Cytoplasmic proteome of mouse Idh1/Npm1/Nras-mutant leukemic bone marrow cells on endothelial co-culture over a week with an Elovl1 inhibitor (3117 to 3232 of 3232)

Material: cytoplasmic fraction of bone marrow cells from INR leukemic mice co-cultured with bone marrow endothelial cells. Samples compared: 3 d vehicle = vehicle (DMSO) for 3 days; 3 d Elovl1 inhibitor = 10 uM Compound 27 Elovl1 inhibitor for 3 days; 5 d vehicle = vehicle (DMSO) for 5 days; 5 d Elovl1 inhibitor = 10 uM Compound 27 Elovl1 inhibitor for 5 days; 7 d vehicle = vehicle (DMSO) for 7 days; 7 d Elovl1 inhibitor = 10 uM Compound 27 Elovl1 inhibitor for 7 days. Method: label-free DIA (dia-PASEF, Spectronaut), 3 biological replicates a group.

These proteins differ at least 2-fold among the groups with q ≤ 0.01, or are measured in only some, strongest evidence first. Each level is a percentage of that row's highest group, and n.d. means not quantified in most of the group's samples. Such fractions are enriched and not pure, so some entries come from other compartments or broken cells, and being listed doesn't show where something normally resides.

• Rbmx2: 3 d vehicle = 100, 3 d Elovl1 inhibitor = 90, 5 d vehicle = 78, 5 d Elovl1 inhibitor = 50, 7 d vehicle = 75, 7 d Elovl1 inhibitor = 52
• Cybc1: 3 d vehicle = 40, 3 d Elovl1 inhibitor = 76, 5 d vehicle = 47, 5 d Elovl1 inhibitor = 54, 7 d vehicle = 55, 7 d Elovl1 inhibitor = 100
• Glt8d1: 3 d vehicle = 57, 3 d Elovl1 inhibitor = 59, 5 d vehicle = 55, 5 d Elovl1 inhibitor = 75, 7 d vehicle = 46, 7 d Elovl1 inhibitor = 100
• Itgad: 3 d vehicle = 45, 3 d Elovl1 inhibitor = 80, 5 d vehicle = 51, 5 d Elovl1 inhibitor = 100, 7 d vehicle = n.d., 7 d Elovl1 inhibitor = 97
• Ing3: 3 d vehicle = 100, 3 d Elovl1 inhibitor = 71, 5 d vehicle = 81, 5 d Elovl1 inhibitor = 50, 7 d vehicle = 64, 7 d Elovl1 inhibitor = 49
• Pros1: 3 d vehicle = 80, 3 d Elovl1 inhibitor = 100, 5 d vehicle = 67, 5 d Elovl1 inhibitor = 93, 7 d vehicle = 41, 7 d Elovl1 inhibitor = 100
• Tmem131: 3 d vehicle = 43, 3 d Elovl1 inhibitor = 67, 5 d vehicle = 58, 5 d Elovl1 inhibitor = 74, 7 d vehicle = 77, 7 d Elovl1 inhibitor = 100
• Tmem254: 3 d vehicle = 46, 3 d Elovl1 inhibitor = 72, 5 d vehicle = 46, 5 d Elovl1 inhibitor = 51, 7 d vehicle = 55, 7 d Elovl1 inhibitor = 100
• Piezo1: 3 d vehicle = 52, 3 d Elovl1 inhibitor = 84, 5 d vehicle = 55, 5 d Elovl1 inhibitor = 68, 7 d vehicle = 41, 7 d Elovl1 inhibitor = 100
• Il17ra: 3 d vehicle = 86, 3 d Elovl1 inhibitor = 62, 5 d vehicle = 100, 5 d Elovl1 inhibitor = 64, 7 d vehicle = 70, 7 d Elovl1 inhibitor = 43
• Dcakd: 3 d vehicle = 56, 3 d Elovl1 inhibitor = 85, 5 d vehicle = 50, 5 d Elovl1 inhibitor = 70, 7 d vehicle = 41, 7 d Elovl1 inhibitor = 100
• Mgat1: 3 d vehicle = 47, 3 d Elovl1 inhibitor = 49, 5 d vehicle = 42, 5 d Elovl1 inhibitor = 59, 7 d vehicle = 53, 7 d Elovl1 inhibitor = 100
• Ptprf: 3 d vehicle = 100, 3 d Elovl1 inhibitor = 79, 5 d vehicle = 96, 5 d Elovl1 inhibitor = 41, 7 d vehicle = 78, 7 d Elovl1 inhibitor = n.d.
• Rcn2: 3 d vehicle = 49, 3 d Elovl1 inhibitor = 85, 5 d vehicle = 77, 5 d Elovl1 inhibitor = 100, 7 d vehicle = 63, 7 d Elovl1 inhibitor = 94
• Dnajb14: 3 d vehicle = 41, 3 d Elovl1 inhibitor = 64, 5 d vehicle = 58, 5 d Elovl1 inhibitor = 84, 7 d vehicle = 100, 7 d Elovl1 inhibitor = 93
• Tlk1: 3 d vehicle = 100, 3 d Elovl1 inhibitor = 69, 5 d vehicle = 84, 5 d Elovl1 inhibitor = 47, 7 d vehicle = 68, 7 d Elovl1 inhibitor = 48
• Hira: 3 d vehicle = 82, 3 d Elovl1 inhibitor = 100, 5 d vehicle = 50, 5 d Elovl1 inhibitor = 49, 7 d vehicle = 53, 7 d Elovl1 inhibitor = 55
• Emc2: 3 d vehicle = 46, 3 d Elovl1 inhibitor = 100, 5 d vehicle = 45, 5 d Elovl1 inhibitor = 67, 7 d vehicle = 40, 7 d Elovl1 inhibitor = 93
• Gxylt1: 3 d vehicle = 42, 3 d Elovl1 inhibitor = 58, 5 d vehicle = 65, 5 d Elovl1 inhibitor = 74, 7 d vehicle = 69, 7 d Elovl1 inhibitor = 100
• Clcc1: 3 d vehicle = 64, 3 d Elovl1 inhibitor = 80, 5 d vehicle = 49, 5 d Elovl1 inhibitor = 48, 7 d vehicle = 54, 7 d Elovl1 inhibitor = 100
• Glrx2: 3 d vehicle = 63, 3 d Elovl1 inhibitor = 83, 5 d vehicle = 67, 5 d Elovl1 inhibitor = 100, 7 d vehicle = 46, 7 d Elovl1 inhibitor = 95
• Fdxr: 3 d vehicle = 78, 3 d Elovl1 inhibitor = 100, 5 d vehicle = 79, 5 d Elovl1 inhibitor = 56, 7 d vehicle = 50, 7 d Elovl1 inhibitor = 61
• Mrpl55: 3 d vehicle = 71, 3 d Elovl1 inhibitor = 74, 5 d vehicle = 100, 5 d Elovl1 inhibitor = 67, 7 d vehicle = 42, 7 d Elovl1 inhibitor = 68
• Pigs: 3 d vehicle = 40, 3 d Elovl1 inhibitor = 100, 5 d vehicle = 47, 5 d Elovl1 inhibitor = 64, 7 d vehicle = 47, 7 d Elovl1 inhibitor = 100
• Gpd1: 3 d vehicle = 86, 3 d Elovl1 inhibitor = 61, 5 d vehicle = 81, 5 d Elovl1 inhibitor = 59, 7 d vehicle = 100, 7 d Elovl1 inhibitor = 49
• Atad1: 3 d vehicle = 42, 3 d Elovl1 inhibitor = 84, 5 d vehicle = 42, 5 d Elovl1 inhibitor = 53, 7 d vehicle = 53, 7 d Elovl1 inhibitor = 100
• Zmym3: 3 d vehicle = 99, 3 d Elovl1 inhibitor = 100, 5 d vehicle = 74, 5 d Elovl1 inhibitor = 59, 7 d vehicle = 50, 7 d Elovl1 inhibitor = 53
• Tamm41: 3 d vehicle = 54, 3 d Elovl1 inhibitor = 81, 5 d vehicle = 49, 5 d Elovl1 inhibitor = 60, 7 d vehicle = 45, 7 d Elovl1 inhibitor = 100
• Cant1: 3 d vehicle = 46, 3 d Elovl1 inhibitor = 58, 5 d vehicle = 57, 5 d Elovl1 inhibitor = 73, 7 d vehicle = 80, 7 d Elovl1 inhibitor = 100
• Ilvbl: 3 d vehicle = 55, 3 d Elovl1 inhibitor = 100, 5 d vehicle = 47, 5 d Elovl1 inhibitor = 86, 7 d vehicle = 48, 7 d Elovl1 inhibitor = 99
• Alg5: 3 d vehicle = 48, 3 d Elovl1 inhibitor = 92, 5 d vehicle = 43, 5 d Elovl1 inhibitor = 58, 7 d vehicle = 46, 7 d Elovl1 inhibitor = 100
• Acadsb: 3 d vehicle = 70, 3 d Elovl1 inhibitor = 87, 5 d vehicle = 100, 5 d Elovl1 inhibitor = 55, 7 d vehicle = 47, 7 d Elovl1 inhibitor = 89
• Sun1: 3 d vehicle = 47, 3 d Elovl1 inhibitor = 64, 5 d vehicle = 40, 5 d Elovl1 inhibitor = 57, 7 d vehicle = 45, 7 d Elovl1 inhibitor = 100
• Wdr46: 3 d vehicle = 72, 3 d Elovl1 inhibitor = 100, 5 d vehicle = 51, 5 d Elovl1 inhibitor = 51, 7 d vehicle = 55, 7 d Elovl1 inhibitor = 48
• Ormdl3: 3 d vehicle = 94, 3 d Elovl1 inhibitor = 94, 5 d vehicle = 68, 5 d Elovl1 inhibitor = 48, 7 d vehicle = 42, 7 d Elovl1 inhibitor = 100
• Lars2: 3 d vehicle = 75, 3 d Elovl1 inhibitor = 100, 5 d vehicle = 56, 5 d Elovl1 inhibitor = 66, 7 d vehicle = 49, 7 d Elovl1 inhibitor = 85
• Bcam: 3 d vehicle = 40, 3 d Elovl1 inhibitor = 100, 5 d vehicle = 48, 5 d Elovl1 inhibitor = 82, 7 d vehicle = 44, 7 d Elovl1 inhibitor = 54
• Plk4: 3 d vehicle = 100, 3 d Elovl1 inhibitor = 92, 5 d vehicle = 79, 5 d Elovl1 inhibitor = 60, 7 d vehicle = 49, 7 d Elovl1 inhibitor = 56
• Slc39a6: 3 d vehicle = 100, 3 d Elovl1 inhibitor = 87, 5 d vehicle = 71, 5 d Elovl1 inhibitor = 48, 7 d vehicle = 50, 7 d Elovl1 inhibitor = n.d.
• Vwa8: 3 d vehicle = 59, 3 d Elovl1 inhibitor = 88, 5 d vehicle = 58, 5 d Elovl1 inhibitor = 57, 7 d vehicle = 49, 7 d Elovl1 inhibitor = 100
• Zcrb1: 3 d vehicle = 100, 3 d Elovl1 inhibitor = 63, 5 d vehicle = 83, 5 d Elovl1 inhibitor = 58, 7 d vehicle = 63, 7 d Elovl1 inhibitor = 43
• H2ac4/H2ac6/H2ac7/…: 3 d vehicle = 46, 3 d Elovl1 inhibitor = 52, 5 d vehicle = 77, 5 d Elovl1 inhibitor = 89, 7 d vehicle = 63, 7 d Elovl1 inhibitor = 100
• Ggcx: 3 d vehicle = 63, 3 d Elovl1 inhibitor = 65, 5 d vehicle = 44, 5 d Elovl1 inhibitor = 75, 7 d vehicle = 69, 7 d Elovl1 inhibitor = 100
• Dnajc12: 3 d vehicle = 75, 3 d Elovl1 inhibitor = 45, 5 d vehicle = 100, 5 d Elovl1 inhibitor = 77, 7 d vehicle = 90, 7 d Elovl1 inhibitor = 54
• Tmed1: 3 d vehicle = 62, 3 d Elovl1 inhibitor = 100, 5 d vehicle = 41, 5 d Elovl1 inhibitor = 81, 7 d vehicle = 53, 7 d Elovl1 inhibitor = 67
• Cd151: 3 d vehicle = 62, 3 d Elovl1 inhibitor = 100, 5 d vehicle = 60, 5 d Elovl1 inhibitor = 75, 7 d vehicle = 52, 7 d Elovl1 inhibitor = 47
• Ppox: 3 d vehicle = 61, 3 d Elovl1 inhibitor = 100, 5 d vehicle = 47, 5 d Elovl1 inhibitor = 67, 7 d vehicle = 66, 7 d Elovl1 inhibitor = 96
• Sft2d3: 3 d vehicle = 44, 3 d Elovl1 inhibitor = 51, 5 d vehicle = 58, 5 d Elovl1 inhibitor = 56, 7 d vehicle = 67, 7 d Elovl1 inhibitor = 100
• Trabd: 3 d vehicle = 49, 3 d Elovl1 inhibitor = 80, 5 d vehicle = 43, 5 d Elovl1 inhibitor = 42, 7 d vehicle = 50, 7 d Elovl1 inhibitor = 100
• Macroh2a1: 3 d vehicle = 55, 3 d Elovl1 inhibitor = 64, 5 d vehicle = 78, 5 d Elovl1 inhibitor = 92, 7 d vehicle = 46, 7 d Elovl1 inhibitor = 100
• Kgd4: 3 d vehicle = 70, 3 d Elovl1 inhibitor = 100, 5 d vehicle = 73, 5 d Elovl1 inhibitor = 86, 7 d vehicle = 41, 7 d Elovl1 inhibitor = 90
• Fbxo11: 3 d vehicle = 100, 3 d Elovl1 inhibitor = 90, 5 d vehicle = 58, 5 d Elovl1 inhibitor = 69, 7 d vehicle = 45, 7 d Elovl1 inhibitor = 65
• Cdipt: 3 d vehicle = 63, 3 d Elovl1 inhibitor = 88, 5 d vehicle = 47, 5 d Elovl1 inhibitor = 80, 7 d vehicle = 49, 7 d Elovl1 inhibitor = 100
• Mrpl46: 3 d vehicle = 79, 3 d Elovl1 inhibitor = 97, 5 d vehicle = 96, 5 d Elovl1 inhibitor = 100, 7 d vehicle = 43, 7 d Elovl1 inhibitor = 75
• Acaa1a: 3 d vehicle = 45, 3 d Elovl1 inhibitor = 71, 5 d vehicle = 52, 5 d Elovl1 inhibitor = 60, 7 d vehicle = 66, 7 d Elovl1 inhibitor = 100
• Mboat7: 3 d vehicle = 43, 3 d Elovl1 inhibitor = 87, 5 d vehicle = 50, 5 d Elovl1 inhibitor = 63, 7 d vehicle = 79, 7 d Elovl1 inhibitor = 100
• Khdc4: 3 d vehicle = 100, 3 d Elovl1 inhibitor = 69, 5 d vehicle = 85, 5 d Elovl1 inhibitor = 49, 7 d vehicle = 65, 7 d Elovl1 inhibitor = 53
• Adcy4: 3 d vehicle = 72, 3 d Elovl1 inhibitor = 100, 5 d vehicle = 49, 5 d Elovl1 inhibitor = 78, 7 d vehicle = 44, 7 d Elovl1 inhibitor = 60
• Dync2li1: 3 d vehicle = 94, 3 d Elovl1 inhibitor = 64, 5 d vehicle = 100, 5 d Elovl1 inhibitor = 48, 7 d vehicle = 82, 7 d Elovl1 inhibitor = 51
• Cep41: 3 d vehicle = 100, 3 d Elovl1 inhibitor = 93, 5 d vehicle = 63, 5 d Elovl1 inhibitor = 73, 7 d vehicle = 50, 7 d Elovl1 inhibitor = 47
• Mrpl20: 3 d vehicle = 71, 3 d Elovl1 inhibitor = 100, 5 d vehicle = 78, 5 d Elovl1 inhibitor = 64, 7 d vehicle = 49, 7 d Elovl1 inhibitor = 60
• Ska2: 3 d vehicle = 100, 3 d Elovl1 inhibitor = 97, 5 d vehicle = 53, 5 d Elovl1 inhibitor = 63, 7 d vehicle = 44, 7 d Elovl1 inhibitor = n.d.
• Ndufs4: 3 d vehicle = 53, 3 d Elovl1 inhibitor = 91, 5 d vehicle = 43, 5 d Elovl1 inhibitor = 68, 7 d vehicle = 46, 7 d Elovl1 inhibitor = 100
• Poglut3: 3 d vehicle = 65, 3 d Elovl1 inhibitor = 80, 5 d vehicle = 59, 5 d Elovl1 inhibitor = 84, 7 d vehicle = 50, 7 d Elovl1 inhibitor = 100
• Il3ra: 3 d vehicle = 45, 3 d Elovl1 inhibitor = 45, 5 d vehicle = 100, 5 d Elovl1 inhibitor = 64, 7 d vehicle = 74, 7 d Elovl1 inhibitor = 78
• Mpo: 3 d vehicle = 100, 3 d Elovl1 inhibitor = 90, 5 d vehicle = 64, 5 d Elovl1 inhibitor = n.d., 7 d vehicle = 46, 7 d Elovl1 inhibitor = n.d.
• Tapt1: 3 d vehicle = 47, 3 d Elovl1 inhibitor = 70, 5 d vehicle = 54, 5 d Elovl1 inhibitor = 50, 7 d vehicle = 72, 7 d Elovl1 inhibitor = 100
• Uqcc1: 3 d vehicle = 66, 3 d Elovl1 inhibitor = 100, 5 d vehicle = 91, 5 d Elovl1 inhibitor = 83, 7 d vehicle = 46, 7 d Elovl1 inhibitor = 72
• Dolpp1: 3 d vehicle = 77, 3 d Elovl1 inhibitor = 44, 5 d vehicle = 52, 5 d Elovl1 inhibitor = 63, 7 d vehicle = n.d., 7 d Elovl1 inhibitor = 100
• E2f2: 3 d vehicle = 100, 3 d Elovl1 inhibitor = 56, 5 d vehicle = 47, 5 d Elovl1 inhibitor = 45, 7 d vehicle = 44, 7 d Elovl1 inhibitor = 60
• Mrpl13: 3 d vehicle = 78, 3 d Elovl1 inhibitor = 87, 5 d vehicle = 57, 5 d Elovl1 inhibitor = 72, 7 d vehicle = 44, 7 d Elovl1 inhibitor = 100
• Usp33: 3 d vehicle = 48, 3 d Elovl1 inhibitor = 46, 5 d vehicle = 47, 5 d Elovl1 inhibitor = 51, 7 d vehicle = 58, 7 d Elovl1 inhibitor = 100
• Alkbh1: 3 d vehicle = 83, 3 d Elovl1 inhibitor = 75, 5 d vehicle = 100, 5 d Elovl1 inhibitor = 80, 7 d vehicle = 76, 7 d Elovl1 inhibitor = 49
• Lrrc1: 3 d vehicle = 100, 3 d Elovl1 inhibitor = 87, 5 d vehicle = 77, 5 d Elovl1 inhibitor = 44, 7 d vehicle = 71, 7 d Elovl1 inhibitor = n.d.
• Hm13: 3 d vehicle = 51, 3 d Elovl1 inhibitor = 98, 5 d vehicle = 43, 5 d Elovl1 inhibitor = 88, 7 d vehicle = 43, 7 d Elovl1 inhibitor = 100
• Knop1: 3 d vehicle = 91, 3 d Elovl1 inhibitor = 100, 5 d vehicle = 81, 5 d Elovl1 inhibitor = 67, 7 d vehicle = 48, 7 d Elovl1 inhibitor = 56
• Tubd1: 3 d vehicle = 87, 3 d Elovl1 inhibitor = 100, 5 d vehicle = 78, 5 d Elovl1 inhibitor = 71, 7 d vehicle = 57, 7 d Elovl1 inhibitor = 47
• Atrn: 3 d vehicle = 49, 3 d Elovl1 inhibitor = 81, 5 d vehicle = 64, 5 d Elovl1 inhibitor = 81, 7 d vehicle = 67, 7 d Elovl1 inhibitor = 100
• Polh: 3 d vehicle = 100, 3 d Elovl1 inhibitor = 84, 5 d vehicle = 71, 5 d Elovl1 inhibitor = 57, 7 d vehicle = 49, 7 d Elovl1 inhibitor = 84
• Prelid1: 3 d vehicle = 66, 3 d Elovl1 inhibitor = 100, 5 d vehicle = 46, 5 d Elovl1 inhibitor = 78, 7 d vehicle = 54, 7 d Elovl1 inhibitor = 62
• Spp1: 3 d vehicle = 44, 3 d Elovl1 inhibitor = 63, 5 d vehicle = n.d., 5 d Elovl1 inhibitor = 70, 7 d vehicle = 100, 7 d Elovl1 inhibitor = 67
• Armc5: 3 d vehicle = 92, 3 d Elovl1 inhibitor = 100, 5 d vehicle = 66, 5 d Elovl1 inhibitor = 69, 7 d vehicle = 58, 7 d Elovl1 inhibitor = 50
• Alkbh7: 3 d vehicle = 46, 3 d Elovl1 inhibitor = 52, 5 d vehicle = 58, 5 d Elovl1 inhibitor = 50, 7 d vehicle = 74, 7 d Elovl1 inhibitor = 100
• Dnajc16: 3 d vehicle = 64, 3 d Elovl1 inhibitor = 80, 5 d vehicle = 48, 5 d Elovl1 inhibitor = 62, 7 d vehicle = 54, 7 d Elovl1 inhibitor = 100
• Dnajb12: 3 d vehicle = 50, 3 d Elovl1 inhibitor = 75, 5 d vehicle = 46, 5 d Elovl1 inhibitor = 71, 7 d vehicle = 60, 7 d Elovl1 inhibitor = 100
• Fan1: 3 d vehicle = 85, 3 d Elovl1 inhibitor = 74, 5 d vehicle = 100, 5 d Elovl1 inhibitor = 47, 7 d vehicle = 74, 7 d Elovl1 inhibitor = 54
• Efcab11: 3 d vehicle = 100, 3 d Elovl1 inhibitor = 93, 5 d vehicle = 83, 5 d Elovl1 inhibitor = 46, 7 d vehicle = 47, 7 d Elovl1 inhibitor = n.d.
• Hykk: 3 d vehicle = 61, 3 d Elovl1 inhibitor = 56, 5 d vehicle = 50, 5 d Elovl1 inhibitor = 75, 7 d vehicle = 100, 7 d Elovl1 inhibitor = 89
• Hmgcl: 3 d vehicle = 71, 3 d Elovl1 inhibitor = 100, 5 d vehicle = 77, 5 d Elovl1 inhibitor = 57, 7 d vehicle = 47, 7 d Elovl1 inhibitor = 80
• Ophn1: 3 d vehicle = 46, 3 d Elovl1 inhibitor = 53, 5 d vehicle = 73, 5 d Elovl1 inhibitor = 93, 7 d vehicle = n.d., 7 d Elovl1 inhibitor = 100
• Top2b: 3 d vehicle = 80, 3 d Elovl1 inhibitor = 100, 5 d vehicle = 73, 5 d Elovl1 inhibitor = 60, 7 d vehicle = 47, 7 d Elovl1 inhibitor = 63
• Heg1: 3 d vehicle = 82, 3 d Elovl1 inhibitor = 100, 5 d vehicle = 49, 5 d Elovl1 inhibitor = 51, 7 d vehicle = n.d., 7 d Elovl1 inhibitor = n.d.
• Gramd1b: 3 d vehicle = 51, 3 d Elovl1 inhibitor = 62, 5 d vehicle = 45, 5 d Elovl1 inhibitor = 58, 7 d vehicle = 62, 7 d Elovl1 inhibitor = 100
• Insr: 3 d vehicle = 51, 3 d Elovl1 inhibitor = 55, 5 d vehicle = 69, 5 d Elovl1 inhibitor = 100, 7 d vehicle = 86, 7 d Elovl1 inhibitor = 47
• Pck2: 3 d vehicle = 74, 3 d Elovl1 inhibitor = 100, 5 d vehicle = 77, 5 d Elovl1 inhibitor = 57, 7 d vehicle = 46, 7 d Elovl1 inhibitor = 73
• Src: 3 d vehicle = 46, 3 d Elovl1 inhibitor = 70, 5 d vehicle = 50, 5 d Elovl1 inhibitor = 88, 7 d vehicle = 47, 7 d Elovl1 inhibitor = 100
• Cpt1a: 3 d vehicle = 47, 3 d Elovl1 inhibitor = 78, 5 d vehicle = 51, 5 d Elovl1 inhibitor = 55, 7 d vehicle = 62, 7 d Elovl1 inhibitor = 100
• Tgfbr1: 3 d vehicle = 63, 3 d Elovl1 inhibitor = 75, 5 d vehicle = 74, 5 d Elovl1 inhibitor = 70, 7 d vehicle = 47, 7 d Elovl1 inhibitor = 100
• Klhl7: 3 d vehicle = 91, 3 d Elovl1 inhibitor = 100, 5 d vehicle = 57, 5 d Elovl1 inhibitor = 48, 7 d vehicle = 64, 7 d Elovl1 inhibitor = 64
• Arl5c: 3 d vehicle = n.d., 3 d Elovl1 inhibitor = 57, 5 d vehicle = 48, 5 d Elovl1 inhibitor = 90, 7 d vehicle = 61, 7 d Elovl1 inhibitor = 100
• Ergic3: 3 d vehicle = 48, 3 d Elovl1 inhibitor = 64, 5 d vehicle = 97, 5 d Elovl1 inhibitor = 77, 7 d vehicle = 76, 7 d Elovl1 inhibitor = 100
• Q91WE4 UPF0729 protein C18orf32 homolog: 3 d vehicle = 61, 3 d Elovl1 inhibitor = 74, 5 d vehicle = 49, 5 d Elovl1 inhibitor = 69, 7 d vehicle = 51, 7 d Elovl1 inhibitor = 100
• Zfp646: 3 d vehicle = 100, 3 d Elovl1 inhibitor = 89, 5 d vehicle = 48, 5 d Elovl1 inhibitor = 90, 7 d vehicle = n.d., 7 d Elovl1 inhibitor = n.d.
• St3gal4: 3 d vehicle = 49, 3 d Elovl1 inhibitor = 67, 5 d vehicle = 73, 5 d Elovl1 inhibitor = 97, 7 d vehicle = 100, 7 d Elovl1 inhibitor = 96
• Fiz1: 3 d vehicle = 100, 3 d Elovl1 inhibitor = 65, 5 d vehicle = 67, 5 d Elovl1 inhibitor = 49, 7 d vehicle = 51, 7 d Elovl1 inhibitor = n.d.
• Myo6: 3 d vehicle = 61, 3 d Elovl1 inhibitor = 60, 5 d vehicle = 53, 5 d Elovl1 inhibitor = 75, 7 d vehicle = 48, 7 d Elovl1 inhibitor = 100
• Smpd4: 3 d vehicle = 49, 3 d Elovl1 inhibitor = 82, 5 d vehicle = 48, 5 d Elovl1 inhibitor = 65, 7 d vehicle = 51, 7 d Elovl1 inhibitor = 100
• Agpat5: 3 d vehicle = 57, 3 d Elovl1 inhibitor = 99, 5 d vehicle = 50, 5 d Elovl1 inhibitor = 73, 7 d vehicle = 60, 7 d Elovl1 inhibitor = 100
• Bnip3l: 3 d vehicle = 49, 3 d Elovl1 inhibitor = 82, 5 d vehicle = 61, 5 d Elovl1 inhibitor = 64, 7 d vehicle = 76, 7 d Elovl1 inhibitor = 100
• Itm2b: 3 d vehicle = 50, 3 d Elovl1 inhibitor = 68, 5 d vehicle = 67, 5 d Elovl1 inhibitor = 86, 7 d vehicle = 81, 7 d Elovl1 inhibitor = 100
• Ehd2: 3 d vehicle = 100, 3 d Elovl1 inhibitor = 85, 5 d vehicle = 75, 5 d Elovl1 inhibitor = 68, 7 d vehicle = 49, 7 d Elovl1 inhibitor = 61
• Lrp12: 3 d vehicle = 61, 3 d Elovl1 inhibitor = 63, 5 d vehicle = 49, 5 d Elovl1 inhibitor = 100, 7 d vehicle = 84, 7 d Elovl1 inhibitor = 84
• Nod2: 3 d vehicle = 50, 3 d Elovl1 inhibitor = 55, 5 d vehicle = 69, 5 d Elovl1 inhibitor = 100, 7 d vehicle = n.d., 7 d Elovl1 inhibitor = 94
• Hexd: 3 d vehicle = 58, 3 d Elovl1 inhibitor = 50, 5 d vehicle = 100, 5 d Elovl1 inhibitor = 63, 7 d vehicle = 90, 7 d Elovl1 inhibitor = 80
• Sema4b: 3 d vehicle = 50, 3 d Elovl1 inhibitor = 62, 5 d vehicle = 78, 5 d Elovl1 inhibitor = 75, 7 d vehicle = 62, 7 d Elovl1 inhibitor = 100
• Dnaaf9: 3 d vehicle = 67, 3 d Elovl1 inhibitor = 66, 5 d vehicle = 50, 5 d Elovl1 inhibitor = 100, 7 d vehicle = 61, 7 d Elovl1 inhibitor = 97